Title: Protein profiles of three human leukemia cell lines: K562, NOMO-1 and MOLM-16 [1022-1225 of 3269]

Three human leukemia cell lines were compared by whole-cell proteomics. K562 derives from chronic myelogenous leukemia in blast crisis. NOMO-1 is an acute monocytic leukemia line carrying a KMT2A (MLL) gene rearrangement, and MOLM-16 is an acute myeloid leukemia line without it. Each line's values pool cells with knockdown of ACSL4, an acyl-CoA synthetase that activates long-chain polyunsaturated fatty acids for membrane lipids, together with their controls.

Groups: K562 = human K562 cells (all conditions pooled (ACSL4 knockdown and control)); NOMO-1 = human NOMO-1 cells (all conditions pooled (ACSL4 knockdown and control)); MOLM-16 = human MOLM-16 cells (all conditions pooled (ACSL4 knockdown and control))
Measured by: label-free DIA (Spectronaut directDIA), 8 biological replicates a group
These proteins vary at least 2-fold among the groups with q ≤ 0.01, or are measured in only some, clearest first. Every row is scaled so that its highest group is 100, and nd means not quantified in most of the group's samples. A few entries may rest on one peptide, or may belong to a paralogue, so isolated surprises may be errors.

gene	K562	NOMO-1	MOLM-16
FBXO7	48	32	100
PRKACB	33	40	100
MAPRE2	94	100	37
NECAP2	67	26	100
MPC2	59	100	26
JMJD1C	31	100	36
JAK3	nd	7	100
TRA2A	100	33	81
SETD3	39	100	69
CHSY1	30	100	57
ALDH6A1	41	36	100
ZFYVE1	29	43	100
LMO7	17	100	41
DOCK6	36	43	100
HSH2D	nd	100	9
EED	50	35	100
XAGE1A	6	100	nd
VPS13C	39	45	100
MAP1A	100	21	28
MRM2	48	100	29
PHACTR4	80	28	100
TMED10	38	100	58
SIAE	49	25	100
P4HA1	38	100	53
UGGT1	43	100	73
SMYD2	100	64	25
ATP2B4	34	67	100
HERC1	100	36	97
APOBEC3B	59	100	33
GET3	56	36	100
ZNF724	31	19	100
KIF14	100	39	37
DOCK10	20	100	31
GPR108	36	100	14
PLEKHO2	25	49	100
RAC1	36	100	73
SGO1	100	75	23
EPB41L3	34	100	37
TRIM24	81	36	100
FLII	39	100	57
IRAG2	34	100	64
CDK5RAP1	100	34	71
RFK	34	31	100
FHIT	20	100	64
REXO4	100	40	55
KMT2B	45	33	100
POGLUT3	30	100	77
KDM5B	91	30	100
GPI	39	47	100
UGDH	38	100	37
HDAC10	19	100	57
AFG2A	100	41	41
EPS15	74	38	100
P3H1	58	38	100
CALU	85	25	100
GALNT7	40	100	37
DGKE	16	100	nd
BLM	100	37	46
HPRT1	53	35	100
KIF23	100	36	64
KIF2C	100	50	39
UBL3	nd	100	13
DACH1	10	100	nd
PSD4	48	100	37
ATP13A3	29	100	25
CBR3	38	100	50
NOA1	70	100	35
AFG2B	100	36	45
UPF3B	100	37	88
AIFM1	100	43	48
GSDME	13	44	100
HIC1	nd	13	100
REFSEQ:XP_001252647	28	100	38
HOXB4	100	9	31
KRIT1	36	36	100
TJP1	100	8	22
ARMC6	39	36	100
TRPC4AP	100	26	53
VAV2	29	100	34
MFN2	100	39	83
EPHX1	40	100	36
EEF1AKMT4	43	100	33
CC2D1A	59	38	100
NGLY1	39	63	100
RBFOX2	100	21	81
MAPK8IP3	nd	14	100
MEF2C	33	100	51
RAB2A	41	100	42
SPTBN1	82	100	43
NUSAP1	100	38	71
ZFC3H1	100	40	35
PAN3	33	100	46
KCNN4	3	nd	100
EMD	100	28	40
PMPCA	83	100	41
CCNA2	96	100	38
GPHN	100	41	94
MYOF	30	100	17
ARFGEF2	33	43	100
PRCP	60	100	37
WRAP73	100	29	77
ASAH1	29	29	100
JAK1	35	47	100
RCC1L	48	100	38
TMEM120A	20	100	38
DTL	100	31	54
VASP	41	62	100
MYB	17	70	100
ACADSB	59	35	100
CAPG	15	100	nd
MALT1	100	36	23
PPCS	40	67	100
ASCC3	93	100	40
SKA1	100	20	30
OARD1	100	35	79
SLC12A7	86	38	100
RAD21	77	100	36
FH	100	69	38
PSAT1	37	63	100
ARHGAP1	41	72	100
ACTR3	42	100	81
C9orf78	100	41	39
DPH5	87	34	100
POLR3E	85	38	100
ORC3	100	39	74
NAA16	42	32	100
TRIM38	100	91	24
SDSL	41	36	100
NBAS	84	41	100
LTV1	100	39	56
NPC2	24	100	92
HMMR	100	74	39
CYP27A1	<1	100	nd
PFKFB4	100	23	31
BCORL1	100	32	48
CAD	51	42	100
MLKL	32	100	41
NUCB2	24	100	41
MARCKS	11	100	nd
KIF2A	100	61	42
DGKA	30	100	27
UBXN6	38	47	100
DCAF5	30	100	86
TMEM38B	64	100	27
CNPY3	31	100	52
USP9X	69	43	100
SNX17	67	100	40
ARF1	100	20	18
NRM	51	100	33
RAP2B	40	100	80
IVD	nd	23	100
GPX7	nd	17	100
MBOAT2	nd	7	100
ERAL1	85	100	41
SELENOO	59	29	100
CHCHD2	100	36	28
TRAF4	100	18	28
CHKA	48	40	100
GM2A	27	100	64
PITRM1	66	35	100
FLNB	100	81	42
PPP1R13L	100	32	37
ITPA	70	35	100
RIOK2	100	53	38
RBM26	43	100	60
SNTB1	17	100	13
RFX5	33	70	100
DNAJC6	100	20	72
CKAP5	100	45	81
M6PR	36	51	100
ARL15	100	34	32
D2HGDH	41	100	32
HTRA2	100	38	82
NARS1	100	68	41
NEO1	nd	17	100
MAPRE3	100	46	24
ANKZF1	100	35	55
PRC1	100	33	61
SNAP23	52	28	100
CERT1	100	88	41
RLIG1	72	34	100
PTTG1/PTTG2	100	77	23
KLF13	28	51	100
PPP1R9B	100	88	39
CENPV	36	100	80
SERPINH1	76	44	100
AGFG2	32	29	100
ATP7A	100	17	45
MRFAP1L2	48	100	12
FGD4	30	100	18
MYO1G	19	100	36
MATK	32	100	45
DPY19L1	35	100	80
CD38	nd	100	24
PTDSS2	100	33	79
CMTM7	54	100	14
SLC67A1	28	100	38
DIPK1B	13	33	100
PIK3R1	38	100	77
ZNF100	10	64	100
NME4	97	26	100
H1-2	100	62	36
APEH	43	100	60
CPNE3	100	34	49